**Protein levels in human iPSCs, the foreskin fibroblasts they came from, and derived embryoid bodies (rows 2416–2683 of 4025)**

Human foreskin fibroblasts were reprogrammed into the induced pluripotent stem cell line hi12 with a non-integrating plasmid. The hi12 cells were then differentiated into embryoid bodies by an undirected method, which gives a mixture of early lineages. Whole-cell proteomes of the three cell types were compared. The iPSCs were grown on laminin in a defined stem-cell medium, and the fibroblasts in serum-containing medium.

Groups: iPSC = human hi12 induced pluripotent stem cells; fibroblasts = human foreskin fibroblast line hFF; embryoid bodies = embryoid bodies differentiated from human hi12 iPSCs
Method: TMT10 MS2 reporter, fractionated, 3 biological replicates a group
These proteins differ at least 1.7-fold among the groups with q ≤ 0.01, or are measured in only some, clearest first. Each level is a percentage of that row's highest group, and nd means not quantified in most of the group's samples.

EPB41L5 – Band 4.1-like protein 5 [iPSC = 57, fibroblasts = 44, embryoid bodies = 100]
TTF2 – Transcription termination factor 2 [iPSC = 100, fibroblasts = 44, embryoid bodies = 74]
AP2A2 – AP-2 complex subunit alpha-2 [iPSC = 47, fibroblasts = 100, embryoid bodies = 67]
COBLL1 – Cordon-bleu protein-like 1 [iPSC = 40, fibroblasts = 100, embryoid bodies = 73]
CHTF8 – Chromosome transmission fidelity protein 8 homolog [iPSC = 100, fibroblasts = 32, embryoid bodies = 61]
ERGIC3 – Endoplasmic reticulum-Golgi intermediate compartment protein 3 [iPSC = 51, fibroblasts = 100, embryoid bodies = 48]
ABLIM1 – Actin-binding LIM protein 1 [iPSC = 56, fibroblasts = 38, embryoid bodies = 100]
FAM171A2 – Protein FAM171A2 [iPSC = 42, fibroblasts = 38, embryoid bodies = 100]
MTMR1 – Phosphatidylinositol-3-phosphate phosphatase MTMR1 [iPSC = 49, fibroblasts = 100, embryoid bodies = 47]
CTCF – Transcriptional repressor CTCF [iPSC = 73, fibroblasts = 35, embryoid bodies = 100]
ACACA – Acetyl-CoA carboxylase 1 [iPSC = 100, fibroblasts = 50, embryoid bodies = 52]
CD46 – Membrane cofactor protein [iPSC = 82, fibroblasts = 100, embryoid bodies = 43]
CHORDC1 – Cysteine and histidine-rich domain-containing protein 1 [iPSC = 100, fibroblasts = 45, embryoid bodies = 70]
TP53BP1 – TP53-binding protein 1 [iPSC = 48, fibroblasts = 75, embryoid bodies = 100]
CCZ1/CCZ1B – Vacuolar fusion protein CCZ1 homolog [iPSC = 60, fibroblasts = 100, embryoid bodies = 45]
RRAS2 – Ras-related protein R-Ras2 [iPSC = 82, fibroblasts = 100, embryoid bodies = 50]
DDX52 – Probable ATP-dependent RNA helicase DDX52 [iPSC = 100, fibroblasts = 40, embryoid bodies = 79]
KLHL25 – Kelch-like protein 25 [iPSC = 100, fibroblasts = 34, embryoid bodies = 99]
OXSR1 – Serine/threonine-protein kinase OSR1 [iPSC = 50, fibroblasts = 100, embryoid bodies = 59]
MAN1B1 – Endoplasmic reticulum mannosyl-oligosaccharide 1,2-alpha-mannosidase [iPSC = 57, fibroblasts = 100, embryoid bodies = 42]
MTHFSD – Methenyltetrahydrofolate synthase domain-containing protein [iPSC = 40, fibroblasts = 100, embryoid bodies = 77]
KMT2D – Histone-lysine N-methyltransferase 2D [iPSC = 97, fibroblasts = 49, embryoid bodies = 100]
PSMD9 – 26S proteasome non-ATPase regulatory subunit 9 [iPSC = 34, fibroblasts = 100, embryoid bodies = 60]
PFKL – ATP-dependent 6-phosphofructokinase, liver type [iPSC = 50, fibroblasts = 100, embryoid bodies = 57]
NEIL2 – Endonuclease 8-like 2 [iPSC = 55, fibroblasts = 39, embryoid bodies = 100]
HADHA – Trifunctional enzyme subunit alpha, mitochondrial [iPSC = 50, fibroblasts = 100, embryoid bodies = 49]
PRCP – Lysosomal Pro-X carboxypeptidase [iPSC = 45, fibroblasts = 100, embryoid bodies = 50]
MAVS – Mitochondrial antiviral-signaling protein [iPSC = 32, fibroblasts = 100, embryoid bodies = 34]
ZNF195 – Zinc finger protein 195 [iPSC = 100, fibroblasts = 40, embryoid bodies = 81]
GLB1 – Beta-galactosidase [iPSC = 48, fibroblasts = 100, embryoid bodies = 62]
NAPA – Alpha-soluble NSF attachment protein [iPSC = 47, fibroblasts = 100, embryoid bodies = 49]
CCDC59 – Thyroid transcription factor 1-associated protein 26 [iPSC = 100, fibroblasts = 46, embryoid bodies = 87]
PHF3 – PHD finger protein 3 [iPSC = 90, fibroblasts = 51, embryoid bodies = 100]
CPSF1 – Cleavage and polyadenylation specificity factor subunit 1 [iPSC = 84, fibroblasts = 49, embryoid bodies = 100]
SNX6 – Sorting nexin-6 [iPSC = 46, fibroblasts = 100, embryoid bodies = 53]
XXYLT1 – Xyloside xylosyltransferase 1 [iPSC = 58, fibroblasts = 43, embryoid bodies = 100]
TCEA2 – Transcription elongation factor A protein 2 [iPSC = 42, fibroblasts = 53, embryoid bodies = 100]
VPS26C – Vacuolar protein sorting-associated protein 26C [iPSC = 41, fibroblasts = 100, embryoid bodies = 45]
PLA2G15 – Lysosomal phospholipase A and acyltransferase [iPSC = 41, fibroblasts = 100, embryoid bodies = 46]
SAAL1 – Protein SAAL1 [iPSC = 100, fibroblasts = 39, embryoid bodies = 64]
PLCG1 – 1-phosphatidylinositol 4,5-bisphosphate phosphodiesterase gamma-1 [iPSC = 77, fibroblasts = 49, embryoid bodies = 100]
C1orf52 – UPF0690 protein C1orf52 [iPSC = 96, fibroblasts = 46, embryoid bodies = 100]
ACTC1 – Actin, alpha cardiac muscle 1 [iPSC = 51, fibroblasts = 100, embryoid bodies = 63]
H2AX – Histone H2AX [iPSC = 61, fibroblasts = 48, embryoid bodies = 100]
ARID1B – AT-rich interactive domain-containing protein 1B [iPSC = 71, fibroblasts = 50, embryoid bodies = 100]
PCM1 – Pericentriolar material 1 protein [iPSC = 87, fibroblasts = 53, embryoid bodies = 100]
SLTM – SAFB-like transcription modulator [iPSC = 100, fibroblasts = 53, embryoid bodies = 91]
PIP5K1C – Phosphatidylinositol 4-phosphate 5-kinase type-1 gamma [iPSC = 32, fibroblasts = 100, embryoid bodies = 36]
ZBTB2 – Zinc finger and BTB domain-containing protein 2 [iPSC = 92, fibroblasts = 41, embryoid bodies = 100]
MFF – Mitochondrial fission factor [iPSC = 61, fibroblasts = 100, embryoid bodies = 43]
SLC7A5 – Large neutral amino acids transporter small subunit 1 [iPSC = 100, fibroblasts = 47, embryoid bodies = 42]
SNRPF – Small nuclear ribonucleoprotein F [iPSC = 86, fibroblasts = 46, embryoid bodies = 100]
DOP1B – Protein DOP1B [iPSC = 39, fibroblasts = 100, embryoid bodies = 46]
RBM15B – Putative RNA-binding protein 15B [iPSC = 61, fibroblasts = 42, embryoid bodies = 100]
WFS1 – Wolframin [iPSC = 51, fibroblasts = 100, embryoid bodies = 48]
PCNA – Proliferating cell nuclear antigen [iPSC = 79, fibroblasts = 49, embryoid bodies = 100]
ABHD17B – Alpha/beta hydrolase domain-containing protein 17B [iPSC = 100, fibroblasts = 42, embryoid bodies = 81]
SMC1A – Structural maintenance of chromosomes protein 1A [iPSC = 77, fibroblasts = 50, embryoid bodies = 100]
ATG3 – Ubiquitin-like-conjugating enzyme ATG3 [iPSC = 54, fibroblasts = 100, embryoid bodies = 51]
HPS5 – BLOC-2 complex member HPS5 [iPSC = 64, fibroblasts = 100, embryoid bodies = 40]
RASSF3 – Ras association domain-containing protein 3 [iPSC = 100, fibroblasts = 54, embryoid bodies = 43]
IDH1 – Isocitrate dehydrogenase [NADP] cytoplasmic [iPSC = 100, fibroblasts = 38, embryoid bodies = 62]
WBP11 – WW domain-binding protein 11 [iPSC = 82, fibroblasts = 50, embryoid bodies = 100]
RPAP2 – Putative RNA polymerase II subunit B1 CTD phosphatase RPAP2 [iPSC = 100, fibroblasts = 24, embryoid bodies = 81]
RABEP2 – Rab GTPase-binding effector protein 2 [iPSC = 45, fibroblasts = 100, embryoid bodies = 53]
HNRNPU – Heterogeneous nuclear ribonucleoprotein U [iPSC = 78, fibroblasts = 44, embryoid bodies = 100]
TMA7 – Translation machinery-associated protein 7 [iPSC = 100, fibroblasts = 39, embryoid bodies = 95]
ARHGAP4 – Rho GTPase-activating protein 4 [iPSC = 100, fibroblasts = 30, embryoid bodies = 36]
C11orf54 – Ester hydrolase C11orf54 [iPSC = 28, fibroblasts = 100, embryoid bodies = 32]
POLA2 – DNA polymerase alpha subunit B [iPSC = 91, fibroblasts = 50, embryoid bodies = 100]
CPSF2 – Cleavage and polyadenylation specificity factor subunit 2 [iPSC = 100, fibroblasts = 50, embryoid bodies = 95]
SLC1A5 – Neutral amino acid transporter B(0) [iPSC = 92, fibroblasts = 100, embryoid bodies = 49]
SRP14 – Signal recognition particle 14 kDa protein [iPSC = 68, fibroblasts = 46, embryoid bodies = 100]
PTGIS – Prostacyclin synthase [iPSC = 37, fibroblasts = 100, embryoid bodies = 37]
YBX3 – Y-box-binding protein 3 [iPSC = 62, fibroblasts = 100, embryoid bodies = 32]
KCTD12 – BTB/POZ domain-containing protein KCTD12 [iPSC = 43, fibroblasts = 74, embryoid bodies = 100]
GNG5 – Guanine nucleotide-binding protein G(I)/G(S)/G(O) subunit gamma-5 [iPSC = 90, fibroblasts = 43, embryoid bodies = 100]
SEC63 – Translocation protein SEC63 homolog [iPSC = 63, fibroblasts = 100, embryoid bodies = 45]
DDX18 – ATP-dependent RNA helicase DDX18 [iPSC = 100, fibroblasts = 50, embryoid bodies = 80]
ZNF687 – Zinc finger protein 687 [iPSC = 100, fibroblasts = 50, embryoid bodies = 93]
NRP2 – Neuropilin-2 [iPSC = 50, fibroblasts = 76, embryoid bodies = 100]
IFT22 – Intraflagellar transport protein 22 homolog [iPSC = 34, fibroblasts = 65, embryoid bodies = 100]
ARHGEF11 – Rho guanine nucleotide exchange factor 11 [iPSC = 47, fibroblasts = 100, embryoid bodies = 64]
NBEA – Neurobeachin [iPSC = 72, fibroblasts = 40, embryoid bodies = 100]
WDR13 – WD repeat-containing protein 13 [iPSC = 40, fibroblasts = 100, embryoid bodies = 55]
PAGR1 – PAXIP1-associated glutamate-rich protein 1 [iPSC = 100, fibroblasts = 42, embryoid bodies = 84]
RBM27 – RNA-binding protein 27 [iPSC = 100, fibroblasts = 51, embryoid bodies = 95]
EFR3B – Protein EFR3 homolog B [iPSC = 29, fibroblasts = 36, embryoid bodies = 100]
AP3S1 – AP-3 complex subunit sigma-1 [iPSC = 44, fibroblasts = 100, embryoid bodies = 49]
CGGBP1 – CGG triplet repeat-binding protein 1 [iPSC = 55, fibroblasts = 42, embryoid bodies = 100]
GPX1 – Glutathione peroxidase 1 [iPSC = 54, fibroblasts = 100, embryoid bodies = 43]
AK3 – GTP:AMP phosphotransferase AK3, mitochondrial [iPSC = 55, fibroblasts = 100, embryoid bodies = 52]
DCP2 – m7GpppN-mRNA hydrolase [iPSC = 100, fibroblasts = 42, embryoid bodies = 100]
BCAT1 – Branched-chain-amino-acid aminotransferase, cytosolic [iPSC = 78, fibroblasts = 45, embryoid bodies = 100]
FAM76B – Protein FAM76B [iPSC = 76, fibroblasts = 32, embryoid bodies = 100]
FRG1 – Protein FRG1 [iPSC = 71, fibroblasts = 49, embryoid bodies = 100]
PAXIP1 – PAX-interacting protein 1 [iPSC = 99, fibroblasts = 44, embryoid bodies = 100]
TBC1D10B – TBC1 domain family member 10B [iPSC = 40, fibroblasts = 100, embryoid bodies = 42]
TRAF3IP2 – E3 ubiquitin ligase TRAF3IP2 [iPSC = 61, fibroblasts = 100, embryoid bodies = 34]
RPRD2 – Regulation of nuclear pre-mRNA domain-containing protein 2 [iPSC = 83, fibroblasts = 51, embryoid bodies = 100]
SMC3 – Structural maintenance of chromosomes protein 3 [iPSC = 93, fibroblasts = 51, embryoid bodies = 100]
IFI30 – Gamma-interferon-inducible lysosomal thiol reductase [iPSC = 79, fibroblasts = 100, embryoid bodies = 37]
RPRD1B – Regulation of nuclear pre-mRNA domain-containing protein 1B [iPSC = 43, fibroblasts = 42, embryoid bodies = 100]
DDX55 – ATP-dependent RNA helicase DDX55 [iPSC = 100, fibroblasts = 48, embryoid bodies = 86]
FABP5 – Fatty acid-binding protein 5 [iPSC = 100, fibroblasts = 34, embryoid bodies = 75]
BAZ1B – Tyrosine-protein kinase BAZ1B [iPSC = 70, fibroblasts = 50, embryoid bodies = 100]
IWS1 – Protein IWS1 homolog [iPSC = 88, fibroblasts = 50, embryoid bodies = 100]
ZNF691 – Zinc finger protein 691 [iPSC = 100, fibroblasts = 27, embryoid bodies = 92]
LRCH2 – Leucine-rich repeat and calponin homology domain-containing protein 2 [iPSC = 43, fibroblasts = 100, embryoid bodies = 40]
MAP1B – Microtubule-associated protein 1B [iPSC = 40, fibroblasts = 100, embryoid bodies = 79]
TIMM8B – Mitochondrial import inner membrane translocase subunit Tim8 B [iPSC = 100, fibroblasts = 42, embryoid bodies = 71]
PCGF2 – Polycomb group RING finger protein 2 [iPSC = 85, fibroblasts = 41, embryoid bodies = 100]
SRM – Spermidine synthase [iPSC = 62, fibroblasts = 100, embryoid bodies = 49]
CBX1 – Chromobox protein homolog 1 [iPSC = 55, fibroblasts = 40, embryoid bodies = 100]
POLE2 – DNA polymerase epsilon subunit 2 [iPSC = 84, fibroblasts = 40, embryoid bodies = 100]
FASTKD2 – FAST kinase domain-containing protein 2, mitochondrial [iPSC = 100, fibroblasts = 44, embryoid bodies = 66]
ETV3 – ETS translocation variant 3 [iPSC = 71, fibroblasts = 32, embryoid bodies = 100]
ZNF326 – DBIRD complex subunit ZNF326 [iPSC = 74, fibroblasts = 48, embryoid bodies = 100]
ANO10 – Anoctamin-10 [iPSC = 41, fibroblasts = 100, embryoid bodies = 37]
INTS9 – Integrator complex subunit 9 [iPSC = 83, fibroblasts = 48, embryoid bodies = 100]
THBS3 – Thrombospondin-3 [iPSC = 37, fibroblasts = 100, embryoid bodies = 66]
CYLD – Ubiquitin carboxyl-terminal hydrolase CYLD [iPSC = 40, fibroblasts = 100, embryoid bodies = 37]
TMSB10 – Thymosin beta-10 [iPSC = 40, fibroblasts = 100, embryoid bodies = 61]
NIT2 – Omega-amidase NIT2 [iPSC = 48, fibroblasts = 100, embryoid bodies = 50]
TDP1 – Tyrosyl-DNA phosphodiesterase 1 [iPSC = 90, fibroblasts = 47, embryoid bodies = 100]
BCL9 – B-cell CLL/lymphoma 9 protein [iPSC = 36, fibroblasts = 69, embryoid bodies = 100]
EXO1 – Exonuclease 1 [iPSC = 100, fibroblasts = 47, embryoid bodies = 74]
MAP7D3 – MAP7 domain-containing protein 3 [iPSC = 46, fibroblasts = 100, embryoid bodies = 43]
FGFR1 – Fibroblast growth factor receptor 1 [iPSC = 41, fibroblasts = 100, embryoid bodies = 54]
STEEP1 – STING ER exit protein [iPSC = 100, fibroblasts = 48, embryoid bodies = 93]
SRPRB – Signal recognition particle receptor subunit beta [iPSC = 44, fibroblasts = 100, embryoid bodies = 45]
WDR1 – WD repeat-containing protein 1 [iPSC = 51, fibroblasts = 100, embryoid bodies = 53]
KIF5B – Kinesin-1 heavy chain [iPSC = 44, fibroblasts = 100, embryoid bodies = 58]
FKBP4 – Peptidyl-prolyl cis-trans isomerase FKBP4 [iPSC = 100, fibroblasts = 44, embryoid bodies = 46]
PGM3 – Phosphoacetylglucosamine mutase [iPSC = 53, fibroblasts = 100, embryoid bodies = 57]
TOMM40 – Mitochondrial import receptor subunit TOM40 homolog [iPSC = 100, fibroblasts = 46, embryoid bodies = 77]
SKA1 – SKA complex subunit 1 [iPSC = 100, fibroblasts = 46, embryoid bodies = 82]
ZFYVE19 – Abscission/NoCut checkpoint regulator [iPSC = 45, fibroblasts = 100, embryoid bodies = 66]
HMGN4 – High mobility group nucleosome-binding domain-containing protein 4 [iPSC = 47, fibroblasts = 100, embryoid bodies = 68]
CYRIB – CYFIP-related Rac1 interactor B [iPSC = 86, fibroblasts = 51, embryoid bodies = 100]
ACAA2 – 3-ketoacyl-CoA thiolase, mitochondrial [iPSC = 100, fibroblasts = 49, embryoid bodies = 55]
RABGGTA – Geranylgeranyl transferase type-2 subunit alpha [iPSC = 50, fibroblasts = 100, embryoid bodies = 51]
MB21D2 – Nucleotidyltransferase MB21D2 [iPSC = 100, fibroblasts = 74, embryoid bodies = 49]
DCAF6 – DDB1- and CUL4-associated factor 6 [iPSC = 33, fibroblasts = 100, embryoid bodies = 35]
TBC1D9B – TBC1 domain family member 9B [iPSC = 48, fibroblasts = 100, embryoid bodies = 52]
ZDHHC20 – Palmitoyltransferase ZDHHC20 [iPSC = 70, fibroblasts = 100, embryoid bodies = 44]
BAZ2B – Bromodomain adjacent to zinc finger domain protein 2B [iPSC = 66, fibroblasts = 40, embryoid bodies = 100]
PKN2 – Serine/threonine-protein kinase N2 [iPSC = 47, fibroblasts = 100, embryoid bodies = 54]
HDAC6 – Protein deacetylase HDAC6 [iPSC = 46, fibroblasts = 43, embryoid bodies = 100]
GMIP – GEM-interacting protein [iPSC = 100, fibroblasts = 47, embryoid bodies = 77]
LCLAT1 – Lysocardiolipin acyltransferase 1 [iPSC = 48, fibroblasts = 100, embryoid bodies = 60]
CSPP1 – Centrosome and spindle pole-associated protein 1 [iPSC = 100, fibroblasts = 42, embryoid bodies = 83]
PMM2 – Phosphomannomutase 2 [iPSC = 71, fibroblasts = 100, embryoid bodies = 52]
PYGL – Glycogen phosphorylase, liver form [iPSC = 58, fibroblasts = 100, embryoid bodies = 53]
EPHX1 – Epoxide hydrolase 1 [iPSC = 100, fibroblasts = 81, embryoid bodies = 44]
FXR2 – RNA-binding protein FXR2 [iPSC = 48, fibroblasts = 100, embryoid bodies = 71]
RIC8B – Chaperone Ric-8B [iPSC = 88, fibroblasts = 49, embryoid bodies = 100]
SDC1 – Syndecan-1 [iPSC = 56, fibroblasts = 100, embryoid bodies = 42]
ANKRD52 – Serine/threonine-protein phosphatase 6 regulatory ankyrin repeat subunit C [iPSC = 45, fibroblasts = 100, embryoid bodies = 30]
MFGE8 – Lactadherin [iPSC = 84, fibroblasts = 100, embryoid bodies = 49]
EEFSEC – Selenocysteine-specific elongation factor [iPSC = 51, fibroblasts = 100, embryoid bodies = 37]
HSPB7 – Heat shock protein beta-7 [iPSC = nd, fibroblasts = 100, embryoid bodies = 26]
WDR43 – WD repeat-containing protein 43 [iPSC = 100, fibroblasts = 50, embryoid bodies = 76]
DDX28 – Probable ATP-dependent RNA helicase DDX28 [iPSC = 100, fibroblasts = 46, embryoid bodies = 100]
COX6C – Cytochrome c oxidase subunit 6C [iPSC = 48, fibroblasts = 100, embryoid bodies = 92]
HNRNPL – Heterogeneous nuclear ribonucleoprotein L [iPSC = 88, fibroblasts = 49, embryoid bodies = 100]
VPS18 – Vacuolar protein sorting-associated protein 18 homolog [iPSC = 42, fibroblasts = 100, embryoid bodies = 55]
CDC73 – Parafibromin [iPSC = 96, fibroblasts = 54, embryoid bodies = 100]
C2CD2 – C2 domain-containing protein 2 [iPSC = 46, fibroblasts = 100, embryoid bodies = 48]
ESD – S-formylglutathione hydrolase [iPSC = 52, fibroblasts = 100, embryoid bodies = 65]
TBCA – Tubulin-specific chaperone A [iPSC = 100, fibroblasts = 49, embryoid bodies = 67]
ERCC8 – DNA excision repair protein ERCC-8 [iPSC = 22, fibroblasts = 100, embryoid bodies = 37]
CMIP – C-Maf-inducing protein [iPSC = 100, fibroblasts = 41, embryoid bodies = 89]
ATP13A3 – Polyamine-transporting ATPase 13A3 [iPSC = 65, fibroblasts = 100, embryoid bodies = 43]
NCAPH – Condensin complex subunit 2 [iPSC = 75, fibroblasts = 50, embryoid bodies = 100]
MED30 – Mediator of RNA polymerase II transcription subunit 30 [iPSC = 71, fibroblasts = 41, embryoid bodies = 100]
TAF12 – Transcription initiation factor TFIID subunit 12 [iPSC = 100, fibroblasts = 46, embryoid bodies = 92]
ANKFY1 – Rabankyrin-5 [iPSC = 48, fibroblasts = 100, embryoid bodies = 57]
MIX23 – Protein MIX23 [iPSC = 100, fibroblasts = 38, embryoid bodies = 78]
RTCA – RNA 3'-terminal phosphate cyclase [iPSC = 54, fibroblasts = 100, embryoid bodies = 50]
GSDMD – Gasdermin-D [iPSC = 100, fibroblasts = 90, embryoid bodies = 42]
RRP1 – Ribosomal RNA processing protein 1 homolog A [iPSC = 100, fibroblasts = 50, embryoid bodies = 80]
KTN1 – Kinectin [iPSC = 50, fibroblasts = 100, embryoid bodies = 79]
ZNF3 – Zinc finger protein 3 [iPSC = 75, fibroblasts = 44, embryoid bodies = 100]
DSN1 – Kinetochore-associated protein DSN1 homolog [iPSC = 74, fibroblasts = 46, embryoid bodies = 100]
UCK1 – Uridine-cytidine kinase 1 [iPSC = 98, fibroblasts = 35, embryoid bodies = 100]
RYBP – RING1 and YY1-binding protein [iPSC = 100, fibroblasts = 46, embryoid bodies = 98]
AP5S1 – AP-5 complex subunit sigma-1 [iPSC = 37, fibroblasts = 100, embryoid bodies = 36]
OARD1 – ADP-ribose glycohydrolase OARD1 [iPSC = 74, fibroblasts = 51, embryoid bodies = 100]
CUTA – Protein CutA [iPSC = 42, fibroblasts = 100, embryoid bodies = 62]
SURF2 – Surfeit locus protein 2 [iPSC = 100, fibroblasts = 36, embryoid bodies = 93]
MBOAT7 – Membrane-bound acylglycerophosphatidylinositol O-acyltransferase MBOAT7 [iPSC = 54, fibroblasts = 100, embryoid bodies = 50]
SLC9A1 – Sodium/hydrogen exchanger 1 [iPSC = 54, fibroblasts = 100, embryoid bodies = 40]
TRAPPC9 – Trafficking protein particle complex subunit 9 [iPSC = 49, fibroblasts = 100, embryoid bodies = 62]
RAC1 – Ras-related C3 botulinum toxin substrate 1 [iPSC = 41, fibroblasts = 100, embryoid bodies = 43]
IFNGR1 – Interferon gamma receptor 1 [iPSC = 66, fibroblasts = 100, embryoid bodies = 41]
SUMO2 – Small ubiquitin-related modifier 2 [iPSC = 76, fibroblasts = 40, embryoid bodies = 100]
ATP1B3 – Sodium/potassium-transporting ATPase subunit beta-3 [iPSC = 100, fibroblasts = 45, embryoid bodies = 93]
EAF1 – ELL-associated factor 1 [iPSC = 100, fibroblasts = 46, embryoid bodies = 95]
RUVBL1 – RuvB-like 1 [iPSC = 100, fibroblasts = 54, embryoid bodies = 98]
PIF1 – ATP-dependent DNA helicase PIF1 [iPSC = 100, fibroblasts = 27, embryoid bodies = 40]
DCUN1D5 – DCN1-like protein 5 [iPSC = 100, fibroblasts = 43, embryoid bodies = 65]
NELFA – Negative elongation factor A [iPSC = 86, fibroblasts = 47, embryoid bodies = 100]
KLHDC4 – Kelch domain-containing protein 4 [iPSC = 100, fibroblasts = 38, embryoid bodies = 61]
SAMD4A – Protein Smaug homolog 1 [iPSC = 42, fibroblasts = 100, embryoid bodies = 44]
POLR1H – DNA-directed RNA polymerase I subunit RPA12 [iPSC = 94, fibroblasts = 42, embryoid bodies = 100]
LRCH3 – DISP complex protein LRCH3 [iPSC = 48, fibroblasts = 100, embryoid bodies = 75]
CCDC25 – Coiled-coil domain-containing protein 25 [iPSC = 52, fibroblasts = 100, embryoid bodies = 37]
FERMT2 – Fermitin family homolog 2 [iPSC = 47, fibroblasts = 100, embryoid bodies = 51]
MGMT – Methylated-DNA--protein-cysteine methyltransferase [iPSC = 53, fibroblasts = 100, embryoid bodies = 41]
TTC33 – Tetratricopeptide repeat protein 33 [iPSC = 58, fibroblasts = 42, embryoid bodies = 100]
EPS15 – Epidermal growth factor receptor substrate 15 [iPSC = 62, fibroblasts = 100, embryoid bodies = 47]
DSTYK – Dual serine/threonine and tyrosine protein kinase [iPSC = 46, fibroblasts = 100, embryoid bodies = 41]
EXOC2 – Exocyst complex component 2 [iPSC = 59, fibroblasts = 100, embryoid bodies = 51]
SNRPN – Small nuclear ribonucleoprotein-associated protein N [iPSC = 89, fibroblasts = 45, embryoid bodies = 100]
SEPTIN6 – Septin-6 [iPSC = 60, fibroblasts = 40, embryoid bodies = 100]
PPCS – Phosphopantothenate--cysteine ligase [iPSC = 56, fibroblasts = 100, embryoid bodies = 40]
ACBD7 – Acyl-CoA-binding domain-containing protein 7 [iPSC = 71, fibroblasts = 42, embryoid bodies = 100]
ARGLU1 – Arginine and glutamate-rich protein 1 [iPSC = 70, fibroblasts = 52, embryoid bodies = 100]
OSBPL6 – Oxysterol-binding protein-related protein 6 [iPSC = 37, fibroblasts = 44, embryoid bodies = 100]
RRM2B – Ribonucleoside-diphosphate reductase subunit M2 B [iPSC = 100, fibroblasts = 58, embryoid bodies = 45]
TUT1 – Speckle targeted PIP5K1A-regulated poly(A) polymerase [iPSC = 85, fibroblasts = 41, embryoid bodies = 100]
MICALL1 – MICAL-like protein 1 [iPSC = 52, fibroblasts = 100, embryoid bodies = 74]
METTL8 – tRNA N(3)-cytidine methyltransferase METTL8, mitochondrial [iPSC = 100, fibroblasts = 38, embryoid bodies = 53]
LCK – Tyrosine-protein kinase Lck [iPSC = 100, fibroblasts = 23, embryoid bodies = 28]
MAPK14 – Mitogen-activated protein kinase 14 [iPSC = 52, fibroblasts = 100, embryoid bodies = 68]
LMNB1 – Lamin-B1 [iPSC = 73, fibroblasts = 42, embryoid bodies = 100]
TNIP1 – TNFAIP3-interacting protein 1 [iPSC = 48, fibroblasts = 100, embryoid bodies = 49]
THOC5 – THO complex subunit 5 [iPSC = 93, fibroblasts = 53, embryoid bodies = 100]
ACAT1 – Acetyl-CoA acetyltransferase, mitochondrial [iPSC = 52, fibroblasts = 100, embryoid bodies = 48]
SMG7 – Nonsense-mediated mRNA decay factor SMG7 [iPSC = 100, fibroblasts = 46, embryoid bodies = 75]
PYGB – Glycogen phosphorylase, brain form [iPSC = 50, fibroblasts = 100, embryoid bodies = 52]
ERH – Enhancer of rudimentary homolog [iPSC = 74, fibroblasts = 52, embryoid bodies = 100]
HMGB2 – High mobility group protein B2 [iPSC = 40, fibroblasts = 42, embryoid bodies = 100]
COPB1 – Coatomer subunit beta [iPSC = 42, fibroblasts = 100, embryoid bodies = 40]
PIK3C2A – Phosphatidylinositol 4-phosphate 3-kinase C2 domain-containing subunit alpha [iPSC = 100, fibroblasts = 52, embryoid bodies = 78]
ABI1 – Abl interactor 1 [iPSC = 48, fibroblasts = 100, embryoid bodies = 48]
CKAP2L – Cytoskeleton-associated protein 2-like [iPSC = 74, fibroblasts = 42, embryoid bodies = 100]
ANP32E – Acidic leucine-rich nuclear phosphoprotein 32 family member E [iPSC = 65, fibroblasts = 41, embryoid bodies = 100]
CYGB – Cytoglobin [iPSC = 28, fibroblasts = 100, embryoid bodies = 35]
SMPD4 – Sphingomyelin phosphodiesterase 4 [iPSC = 100, fibroblasts = 52, embryoid bodies = 80]
PHF14 – PHD finger protein 14 [iPSC = 67, fibroblasts = 50, embryoid bodies = 100]
CDC42 – Cell division control protein 42 homolog [iPSC = 48, fibroblasts = 100, embryoid bodies = 47]
GPC6 – Glypican-6 [iPSC = 54, fibroblasts = 44, embryoid bodies = 100]
RNPS1 – RNA-binding protein with serine-rich domain 1 [iPSC = 92, fibroblasts = 49, embryoid bodies = 100]
PHYH – Phytanoyl-CoA dioxygenase, peroxisomal [iPSC = 66, fibroblasts = 100, embryoid bodies = 49]
GNAS – Guanine nucleotide-binding protein G(s) subunit alpha isoforms short [iPSC = 49, fibroblasts = 100, embryoid bodies = 64]
CD276 – CD276 antigen [iPSC = 41, fibroblasts = 100, embryoid bodies = 49]
E7EVH7 – Kinesin light chain [iPSC = 50, fibroblasts = 100, embryoid bodies = 64]
HLA-E – HLA class I histocompatibility antigen, alpha chain E [iPSC = 38, fibroblasts = 100, embryoid bodies = 41]
RP2 – Protein XRP2 [iPSC = 51, fibroblasts = 100, embryoid bodies = 53]
CDC42BPB – Serine/threonine-protein kinase MRCK beta [iPSC = 53, fibroblasts = 100, embryoid bodies = 66]
WASF2 – Actin-binding protein WASF2 [iPSC = 58, fibroblasts = 100, embryoid bodies = 50]
MLLT3 – Protein AF-9 [iPSC = 34, fibroblasts = 54, embryoid bodies = 100]
NMT2 – Glycylpeptide N-tetradecanoyltransferase 2 [iPSC = 38, fibroblasts = 100, embryoid bodies = 71]
NOCT – Nocturnin [iPSC = 100, fibroblasts = 66, embryoid bodies = 42]
EFNB2 – Ephrin-B2 [iPSC = 47, fibroblasts = 100, embryoid bodies = 92]
PHF10 – PHD finger protein 10 [iPSC = 57, fibroblasts = 44, embryoid bodies = 100]
SPINDOC – Spindlin interactor and repressor of chromatin-binding protein [iPSC = 80, fibroblasts = 48, embryoid bodies = 100]
CNPY4 – Protein canopy homolog 4 [iPSC = 28, fibroblasts = 100, embryoid bodies = 36]
SMN1 – Survival motor neuron protein [iPSC = 100, fibroblasts = 50, embryoid bodies = 96]
WRN – Bifunctional 3'-5' exonuclease/ATP-dependent helicase WRN [iPSC = 100, fibroblasts = 47, embryoid bodies = 76]
PHF23 – PHD finger protein 23 [iPSC = 81, fibroblasts = 42, embryoid bodies = 100]
UBTF – Nucleolar transcription factor 1 [iPSC = 77, fibroblasts = 54, embryoid bodies = 100]
PDS5B – Sister chromatid cohesion protein PDS5 homolog B [iPSC = 75, fibroblasts = 53, embryoid bodies = 100]
TRMT5 – tRNA (guanine(37)-N(1))-methyltransferase [iPSC = 100, fibroblasts = 53, embryoid bodies = 84]
WDR33 – pre-mRNA 3' end processing protein WDR33 [iPSC = 100, fibroblasts = 49, embryoid bodies = 82]
BICRA – BRD4-interacting chromatin-remodeling complex-associated protein [iPSC = 91, fibroblasts = 44, embryoid bodies = 100]